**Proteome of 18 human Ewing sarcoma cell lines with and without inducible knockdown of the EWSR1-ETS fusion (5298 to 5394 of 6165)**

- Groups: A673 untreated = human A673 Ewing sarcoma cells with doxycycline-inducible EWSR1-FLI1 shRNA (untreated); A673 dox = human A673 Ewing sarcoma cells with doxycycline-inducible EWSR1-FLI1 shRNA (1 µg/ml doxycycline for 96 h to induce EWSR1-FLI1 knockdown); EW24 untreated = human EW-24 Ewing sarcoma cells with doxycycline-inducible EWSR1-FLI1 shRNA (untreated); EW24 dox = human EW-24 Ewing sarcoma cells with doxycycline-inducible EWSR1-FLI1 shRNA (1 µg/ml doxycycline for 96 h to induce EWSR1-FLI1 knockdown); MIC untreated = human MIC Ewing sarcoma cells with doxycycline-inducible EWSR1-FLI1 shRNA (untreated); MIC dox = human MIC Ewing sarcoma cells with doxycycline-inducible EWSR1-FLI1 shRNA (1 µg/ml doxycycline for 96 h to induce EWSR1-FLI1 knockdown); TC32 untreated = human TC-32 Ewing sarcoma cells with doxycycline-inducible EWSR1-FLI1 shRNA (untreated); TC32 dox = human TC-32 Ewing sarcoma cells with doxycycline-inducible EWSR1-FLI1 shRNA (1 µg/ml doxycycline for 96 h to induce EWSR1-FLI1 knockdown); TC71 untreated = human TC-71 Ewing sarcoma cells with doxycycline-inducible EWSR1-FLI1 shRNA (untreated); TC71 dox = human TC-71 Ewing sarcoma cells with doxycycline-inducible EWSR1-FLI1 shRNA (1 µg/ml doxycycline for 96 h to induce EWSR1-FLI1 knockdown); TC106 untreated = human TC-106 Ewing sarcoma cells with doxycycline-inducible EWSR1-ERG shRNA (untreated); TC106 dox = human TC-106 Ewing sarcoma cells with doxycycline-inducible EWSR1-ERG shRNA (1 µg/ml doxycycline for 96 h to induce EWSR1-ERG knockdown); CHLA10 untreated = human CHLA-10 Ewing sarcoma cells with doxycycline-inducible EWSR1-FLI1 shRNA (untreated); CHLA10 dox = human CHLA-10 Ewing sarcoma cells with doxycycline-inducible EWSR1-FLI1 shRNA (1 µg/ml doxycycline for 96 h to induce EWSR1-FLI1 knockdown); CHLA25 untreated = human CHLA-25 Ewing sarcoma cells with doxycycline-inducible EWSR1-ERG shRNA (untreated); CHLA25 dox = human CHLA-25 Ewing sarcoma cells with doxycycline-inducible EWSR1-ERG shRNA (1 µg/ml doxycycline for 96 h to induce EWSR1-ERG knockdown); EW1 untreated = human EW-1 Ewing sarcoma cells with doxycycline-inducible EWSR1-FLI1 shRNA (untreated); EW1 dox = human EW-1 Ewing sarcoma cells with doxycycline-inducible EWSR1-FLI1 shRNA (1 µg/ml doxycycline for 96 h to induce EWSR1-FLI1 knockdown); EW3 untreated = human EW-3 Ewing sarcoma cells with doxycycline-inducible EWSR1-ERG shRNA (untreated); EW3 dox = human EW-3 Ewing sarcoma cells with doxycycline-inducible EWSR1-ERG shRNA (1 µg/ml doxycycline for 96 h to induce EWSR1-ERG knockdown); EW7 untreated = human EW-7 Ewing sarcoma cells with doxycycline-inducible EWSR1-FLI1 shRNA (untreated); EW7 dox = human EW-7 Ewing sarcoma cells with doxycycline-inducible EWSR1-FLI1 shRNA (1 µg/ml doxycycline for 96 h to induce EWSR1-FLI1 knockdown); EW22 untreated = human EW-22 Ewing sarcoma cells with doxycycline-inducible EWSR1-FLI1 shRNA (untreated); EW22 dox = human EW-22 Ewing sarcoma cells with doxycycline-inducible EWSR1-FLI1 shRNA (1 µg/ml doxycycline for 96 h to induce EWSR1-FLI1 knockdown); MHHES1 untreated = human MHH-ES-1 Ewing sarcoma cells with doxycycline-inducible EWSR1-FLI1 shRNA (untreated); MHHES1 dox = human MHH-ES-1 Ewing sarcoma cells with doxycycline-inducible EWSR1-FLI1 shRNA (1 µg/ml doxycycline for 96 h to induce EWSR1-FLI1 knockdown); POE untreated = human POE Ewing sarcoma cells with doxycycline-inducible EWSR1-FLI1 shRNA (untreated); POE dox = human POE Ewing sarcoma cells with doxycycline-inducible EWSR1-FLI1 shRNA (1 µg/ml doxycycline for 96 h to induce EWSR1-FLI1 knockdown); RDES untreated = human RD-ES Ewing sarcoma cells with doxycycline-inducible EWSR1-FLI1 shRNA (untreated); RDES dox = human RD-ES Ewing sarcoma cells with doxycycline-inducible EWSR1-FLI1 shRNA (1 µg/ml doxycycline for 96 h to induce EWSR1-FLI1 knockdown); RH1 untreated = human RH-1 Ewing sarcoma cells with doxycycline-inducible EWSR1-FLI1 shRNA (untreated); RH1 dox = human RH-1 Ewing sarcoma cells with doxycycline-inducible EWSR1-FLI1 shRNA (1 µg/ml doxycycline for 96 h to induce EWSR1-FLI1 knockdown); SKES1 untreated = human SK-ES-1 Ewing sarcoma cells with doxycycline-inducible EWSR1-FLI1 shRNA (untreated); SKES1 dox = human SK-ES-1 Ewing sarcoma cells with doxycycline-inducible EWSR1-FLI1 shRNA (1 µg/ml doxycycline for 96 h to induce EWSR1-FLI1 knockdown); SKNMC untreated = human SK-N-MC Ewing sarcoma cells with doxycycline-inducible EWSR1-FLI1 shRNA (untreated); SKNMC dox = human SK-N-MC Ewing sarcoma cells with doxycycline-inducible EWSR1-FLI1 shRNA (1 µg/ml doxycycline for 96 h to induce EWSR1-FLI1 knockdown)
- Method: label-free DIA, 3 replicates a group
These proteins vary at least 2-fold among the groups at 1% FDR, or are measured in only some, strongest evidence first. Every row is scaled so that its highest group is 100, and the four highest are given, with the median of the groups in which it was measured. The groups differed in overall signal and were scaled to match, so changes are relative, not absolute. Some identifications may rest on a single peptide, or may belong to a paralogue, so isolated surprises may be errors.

Gene	Accession	Description	Levels
UBR3	Q6ZT12	E3 ubiquitin-protein ligase UBR3	CHLA10 dox (100), CHLA10 untreated (98), TC71 untreated (66), EW3 dox (44), median of 18 (34)
RAB4B	P61018	Ras-related protein Rab-4B	CHLA25 dox (100), CHLA25 untreated (79), TC71 untreated (79), EW3 dox (78), median of 22 (61)
TTC13	Q8NBP0	Tetratricopeptide repeat protein 13	CHLA25 untreated (100), CHLA25 dox (73), TC71 untreated (51), RDES dox (32), median of 14 (29)
SCO2	O43819	Protein SCO2 homolog, mitochondrial	SKES1 dox (100), SKES1 untreated (68), TC32 untreated (52), TC32 dox (50), median of 8 (27)
TMEM39A	Q9NV64	Transmembrane protein 39A	POE untreated (100), POE dox (88), RDES dox (78), RDES untreated (69), median of 10 (55)
FBL	P22087	rRNA 2'-O-methyltransferase fibrillarin	RH1 dox (100), CHLA10 untreated (97), RH1 untreated (95), CHLA10 dox (86), median of 36 (70)
OTUD5	Q96G74	OTU domain-containing protein 5	RDES untreated (100), RH1 untreated (77), CHLA25 untreated (62), RDES dox (61), median of 10 (44)
RBM33	Q96EV2	RNA-binding protein 33	MIC dox (100), MIC untreated (89), CHLA10 dox (81), RH1 untreated (74), median of 22 (42)
SMC1A	Q14683	Structural maintenance of chromosomes protein 1A	EW7 untreated (100), RDES untreated (99), CHLA10 dox (96), A673 untreated (95), median of 36 (65)
MECR	Q9BV79	Enoyl-[acyl-carrier-protein] reductase, mitochondrial	EW7 dox (100), TC71 dox (70), EW7 untreated (68), RH1 dox (63), median of 10 (57)
EPB41L3	Q9Y2J2	Band 4.1-like protein 3	POE dox (100), POE untreated (100), SKNMC untreated (63), SKNMC dox (62), median of 6 (62)
TRIP4	Q15650	Activating signal cointegrator 1	TC71 untreated (100), TC71 dox (84), SKNMC untreated (80), SKNMC dox (76), median of 20 (59)
MAFF	Q9ULX9	Transcription factor MafF	RDES untreated (100), RDES dox (2)
EARS2	Q5JPH6	Nondiscriminating glutamyl-tRNA synthetase EARS2, mitochondrial	POE untreated (100), EW1 untreated (96), EW7 untreated (95), EW1 dox (94), median of 36 (75)
MACROH2A1	O75367	Core histone macro-H2A.1	CHLA10 dox (100), EW22 dox (97), TC106 dox (93), RH1 dox (92), median of 36 (71)
SYTL1	Q8IYJ3	Synaptotagmin-like protein 1	TC106 dox (100), TC106 untreated (43), CHLA10 dox (20), CHLA10 untreated (17), median of 6 (17)
ZNF106	Q9H2Y7	Zinc finger protein 106	MIC dox (100), EW3 dox (98), EW3 untreated (93), RDES untreated (87), median of 12 (83)
IKBKB	O14920	Inhibitor of nuclear factor kappa-B kinase subunit beta	TC32 untreated (100), TC32 dox (83), MHHES1 untreated (69), CHLA10 untreated (68), median of 14 (59)
RASAL3	Q86YV0	RAS protein activator like-3	CHLA25 dox (100), CHLA25 untreated (79), EW3 dox (25), EW3 untreated (23)
SRP19	P09132	Signal recognition particle 19 kDa protein	EW1 dox (100), EW1 untreated (95), TC106 untreated (92), SKNMC untreated (90), median of 36 (72)
CARD11	Q9BXL7	Caspase recruitment domain-containing protein 11	TC32 untreated (100), TC32 dox (98), SKNMC dox (72), TC106 untreated (62), median of 8 (58)
TUBB1	Q9H4B7	Tubulin beta-1 chain	CHLA10 untreated (100), EW3 dox (96), EW7 dox (85), EW7 untreated (78), median of 22 (68)
TRIM22	Q8IYM9	E3 ubiquitin-protein ligase TRIM22	EW22 dox (100), EW22 untreated (79), EW3 untreated (19), EW3 dox (18)
MRPL40	Q9NQ50	Large ribosomal subunit protein mL40	TC71 dox (100), POE untreated (97), POE dox (97), SKNMC dox (97), median of 16 (69)
SURF2	Q15527	Surfeit locus protein 2	SKES1 untreated (100), TC71 untreated (88), RDES untreated (81), RDES dox (53), median of 6 (53)
TRIM5	Q9C035	Tripartite motif-containing protein 5	TC32 untreated (100), TC71 dox (85), MIC untreated (55), TC71 untreated (49), median of 24 (35)
SUGP1	Q8IWZ8	SURP and G-patch domain-containing protein 1	EW3 untreated (100), EW3 dox (99), SKES1 untreated (94), MIC dox (88), median of 28 (70)
ACY1	Q03154	Aminoacylase-1	TC71 dox (100), SKNMC dox (97), TC71 untreated (87), SKNMC untreated (61), median of 6 (61)
HECW2	Q9P2P5	E3 ubiquitin-protein ligase HECW2	TC106 dox (100), TC106 untreated (98), SKES1 dox (94), TC71 dox (91), median of 36 (70)
HS1BP3	Q53T59	HCLS1-binding protein 3	RH1 untreated (100), TC32 dox (100), A673 untreated (96), RDES dox (95), median of 36 (49)
CFH	P08603	Complement factor H	RDES dox (100), TC106 dox (91), TC106 untreated (85), CHLA25 dox (70), median of 18 (59)
PLCG2	P16885	1-phosphatidylinositol 4,5-bisphosphate phosphodiesterase gamma-2	TC106 dox (100), CHLA25 untreated (73), TC106 untreated (60), CHLA10 dox (51), median of 12 (40)
RAVER2	Q9HCJ3	Ribonucleoprotein PTB-binding 2	SKES1 dox (100), SKES1 untreated (97), A673 untreated (39), TC71 untreated (30), median of 6 (30)
Mgu	P10746	Uroporphyrinogen-III synthase	CHLA25 untreated (100), CHLA25 dox (69), EW3 untreated (59), EW24 dox (53), median of 12 (49)
PRKACG	P22612	cAMP-dependent protein kinase catalytic subunit gamma	CHLA10 dox (100), TC106 dox (100), CHLA25 dox (88), TC106 untreated (80), median of 30 (50)
FUS	P35637	RNA-binding protein FUS	CHLA10 dox (100), MIC untreated (97), MIC dox (95), MHHES1 dox (90), median of 36 (75)
HECTD3	Q5T447	E3 ubiquitin-protein ligase HECTD3	MHHES1 untreated (100), TC32 untreated (96), MHHES1 dox (91), EW1 untreated (88), median of 34 (70)
MYO9B	Q13459	Unconventional myosin-IXb	CHLA25 untreated (100), TC106 untreated (98), CHLA25 dox (97), EW22 untreated (95), median of 36 (62)
RPS19BP1	Q86WX3	Active regulator of SIRT1	EW3 dox (100), MHHES1 dox (83), MHHES1 untreated (79), RDES dox (77), median of 34 (33)
RBM4B	Q9BQ04	RNA-binding protein 4B	CHLA10 dox (100), A673 dox (93), CHLA10 untreated (82), A673 untreated (60), median of 8 (46)
CERT1	Q9Y5P4	Ceramide transfer protein	EW7 untreated (100), CHLA10 dox (67), MIC dox (67), TC71 untreated (66), median of 36 (41)
MPHOSPH10	O00566	U3 small nucleolar ribonucleoprotein protein MPP10	RDES dox (100), EW3 dox (90), RH1 dox (79), MHHES1 dox (79), median of 36 (54)
KPTN	Q9Y664	KICSTOR complex protein kaptin	MIC untreated (100), EW24 dox (91), MIC dox (90), EW3 dox (82), median of 16 (74)
DFFB	O76075	DNA fragmentation factor subunit beta	CHLA10 dox (100), SKES1 dox (87), CHLA10 untreated (76), SKNMC dox (68), median of 10 (63)
SARNP	P82979	SAP domain-containing ribonucleoprotein	EW7 untreated (100), RH1 untreated (96), POE dox (86), RH1 dox (85), median of 36 (60)
RNF130	Q86XS8	E3 ubiquitin-protein ligase RNF130	MHHES1 dox (100), EW1 dox (95), CHLA10 dox (81), SKES1 dox (74), median of 12 (53)
CCDC117	Q8IWD4	Coiled-coil domain-containing protein 117	MIC untreated (100), MIC dox (82), CHLA25 untreated (80), EW22 untreated (70), median of 16 (40)
ATP6V1F	Q16864	V-type proton ATPase subunit F	TC106 dox (100), CHLA25 untreated (72), TC106 untreated (71), SKES1 dox (63), median of 16 (47)
CCN2	P29279	CCN family member 2	A673 dox (100), RDES dox (97), MHHES1 dox (93), RDES untreated (56), median of 6 (56)
STK17B	O94768	Serine/threonine-protein kinase 17B	RDES dox (100), RDES untreated (43), A673 dox (25), A673 untreated (12)
OIP5	O43482	Protein Mis18-beta	MHHES1 untreated (100), EW24 untreated (51), CHLA25 untreated (46), POE untreated (46), median of 20 (30)
LGALS8	O00214	Galectin-8	MHHES1 dox (100), MHHES1 untreated (72), EW24 untreated (48), EW24 dox (39), median of 8 (36)
PRPH	P41219	Peripherin	TC71 dox (100), TC71 untreated (34), EW1 dox (28), EW1 untreated (23)
STON1	Q9Y6Q2	Stonin-1	CHLA10 dox (100), MHHES1 dox (93), CHLA10 untreated (75), EW7 dox (67), median of 22 (48)
NRP1	O14786	Neuropilin-1	RDES dox (100), RDES untreated (38), CHLA25 dox (26), CHLA25 untreated (22)
MTRES1	Q9P0P8	Mitochondrial transcription rescue factor 1	CHLA10 dox (100), CHLA10 untreated (92), EW22 dox (85), SKNMC dox (63), median of 10 (62)
DIDO1	Q9BTC0	Death-inducer obliterator 1	TC32 dox (100), MIC untreated (99), MIC dox (90), EW3 untreated (90), median of 36 (68)
EXOC1	Q9NV70	Exocyst complex component 1	MIC untreated (100), TC71 untreated (97), EW7 untreated (92), EW1 untreated (91), median of 36 (60)
GLB1L2	Q8IW92	Beta-galactosidase-1-like protein 2	EW22 untreated (100), SKNMC dox (74), SKNMC untreated (70), MIC untreated (66), median of 8 (56)
DUS1L	Q6P1R4	tRNA-dihydrouridine(16/17) synthase [NAD(P)(+)]-like	TC71 untreated (100), EW1 dox (70), RDES dox (68), TC71 dox (68), median of 22 (50)
UFM1	P61960	Ubiquitin-fold modifier 1	TC32 untreated (100), EW22 untreated (92), TC106 untreated (91), EW1 untreated (89), median of 34 (74)
ZDHHC18	Q9NUE0	Palmitoyltransferase ZDHHC18	A673 dox (100), EW22 untreated (83), EW22 dox (82), EW3 dox (69), median of 20 (54)
RC3H1	Q5TC82	Roquin-1	TC106 untreated (100), MIC untreated (75), TC106 dox (71), MIC dox (56), median of 12 (36)
NEDD8	Q15843	Ubiquitin-like protein NEDD8	TC106 dox (100), EW3 dox (78), TC106 untreated (67), EW3 untreated (57), median of 30 (41)
EIF1AD	Q8N9N8	Probable RNA-binding protein EIF1AD	SKNMC untreated (100), SKNMC dox (71), TC71 untreated (26), TC71 dox (13)
TCEAL5	Q5H9L2	Transcription elongation factor A protein-like 5	MIC dox (100), MIC untreated (71), RH1 untreated (18), RH1 dox (15)
DCTN4	Q9UJW0	Dynactin subunit 4	POE untreated (100), POE dox (96), RDES dox (92), TC106 dox (90), median of 36 (58)
HNRNPL	P14866	Heterogeneous nuclear ribonucleoprotein L	RH1 untreated (100), CHLA10 dox (100), MIC untreated (97), CHLA10 untreated (94), median of 36 (70)
BECN1	Q14457	Beclin-1	RH1 dox (100), RH1 untreated (90), EW3 dox (57), EW3 untreated (50), median of 8 (46)
OTUD4	Q01804	OTU domain-containing protein 4	TC106 untreated (100), TC106 dox (99), EW1 untreated (97), MIC untreated (97), median of 36 (60)
METTL17	Q9H7H0	Ribosome assembly protein METTL17, mitochondrial	TC71 untreated (100), TC71 dox (47), EW1 untreated (20), EW1 dox (16)
ACSF2	Q96CM8	Medium-chain acyl-CoA ligase ACSF2, mitochondrial	RDES dox (100), MHHES1 dox (46), TC106 dox (40), TC71 dox (31), median of 20 (19)
FBLL1	A6NHQ2	RNA 2'-O-methyltransferase FBLL1	RH1 untreated (100), CHLA10 untreated (95), RH1 dox (94), MIC untreated (92), median of 36 (62)
C18orf32	Q8TCD1	UPF0729 protein C18orf32	EW24 dox (100), EW24 untreated (91), A673 untreated (63), A673 dox (58), median of 10 (12)
ZNF703	Q9H7S9	Zinc finger protein 703	CHLA10 dox (100), CHLA10 untreated (88), TC71 dox (22), CHLA25 untreated (21), median of 18 (16)
DUSP12	Q9UNI6	Dual specificity protein phosphatase 12	EW24 untreated (100), EW24 dox (93), TC71 untreated (66), TC71 dox (60), median of 8 (56)
PCBP3	P57721	Poly(rC)-binding protein 3	EW24 untreated (100), EW24 dox (95), TC106 dox (89), CHLA10 dox (86), median of 36 (62)
L1RE1	Q9UN81	LINE-1 retrotransposable element ORF1 protein	TC71 untreated (100), TC32 untreated (88), POE untreated (79), TC32 dox (78), median of 36 (54)
STIP1	P31948	Stress-induced-phosphoprotein 1	A673 dox (100), A673 untreated (94), RDES dox (93), CHLA25 dox (92), median of 36 (74)
KDM3A	Q9Y4C1	Lysine-specific demethylase 3A	EW7 dox (100), EW7 untreated (91), TC106 dox (77), TC32 untreated (65), median of 20 (48)
SECISBP2	Q96T21	Selenocysteine insertion sequence-binding protein 2	EW22 untreated (100), EW3 dox (56), EW22 dox (54), MHHES1 untreated (37), median of 10 (14)
PARS2	Q7L3T8	Probable proline--tRNA ligase, mitochondrial	EW22 dox (100), SKES1 dox (88), EW22 untreated (79), SKES1 untreated (69), median of 6 (69)
FEZ2	Q9UHY8	Fasciculation and elongation protein zeta-2	MHHES1 dox (100), A673 dox (89), RDES dox (82), RDES untreated (77), median of 10 (59)
CAMLG	P49069	Guided entry of tail-anchored proteins factor CAMLG	A673 dox (100), CHLA10 dox (99), CHLA25 dox (80), CHLA10 untreated (78), median of 14 (55)
NRGN	Q92686	Neurogranin	RH1 dox (100), EW7 untreated (92), MHHES1 untreated (82), A673 untreated (75), median of 20 (43)
SNX8	Q9Y5X2	Sorting nexin-8	RH1 dox (100), RH1 untreated (91), MIC untreated (83), MIC dox (79), median of 14 (57)
ARHGAP30	Q7Z6I6	Rho GTPase-activating protein 30	TC106 dox (100), TC106 untreated (91), CHLA25 dox (69), EW1 dox (68), median of 30 (49)
ZBTB25	P24278	Zinc finger and BTB domain-containing protein 25	POE dox (100), POE untreated (99), EW7 untreated (85), EW7 dox (82), median of 22 (54)
CMPK2	Q5EBM0	UMP-CMP kinase 2, mitochondrial	TC32 untreated (100), TC32 dox (82), CHLA10 untreated (49), CHLA10 dox (49), median of 6 (49)
FGD4	Q96M96	FYVE, RhoGEF and PH domain-containing protein 4	EW3 dox (100), CHLA25 dox (96), EW22 dox (77), CHLA25 untreated (73), median of 8 (54)
COQ7	Q99807	NADPH-dependent 3-demethoxyubiquinone 3-hydroxylase, mitochondrial	CHLA10 dox (100), POE dox (94), POE untreated (93), CHLA10 untreated (80), median of 8 (54)
COG4	Q9H9E3	Conserved oligomeric Golgi complex subunit 4	CHLA25 dox (100), TC71 untreated (89), EW24 untreated (84), SKNMC dox (82), median of 30 (55)
CYSTM1	Q9H1C7	Cysteine-rich and transmembrane domain-containing protein 1	MHHES1 dox (100), TC32 untreated (75), POE untreated (73), RH1 untreated (71), median of 14 (58)
RPTOR	Q8N122	Regulatory-associated protein of mTOR	SKNMC untreated (100), EW24 dox (87), SKNMC dox (85), EW24 untreated (85), median of 36 (60)
ATXN2	Q99700	Ataxin-2	CHLA25 untreated (100), EW7 dox (80), CHLA25 dox (72), MHHES1 dox (68), median of 36 (51)
SCAI	Q8N9R8	Protein SCAI	CHLA10 untreated (100), SKES1 untreated (93), SKNMC untreated (80), EW22 untreated (71), median of 22 (43)
SRSF11	Q05519	Serine/arginine-rich splicing factor 11	EW22 dox (100), CHLA10 dox (87), SKES1 dox (87), CHLA10 untreated (87), median of 36 (61)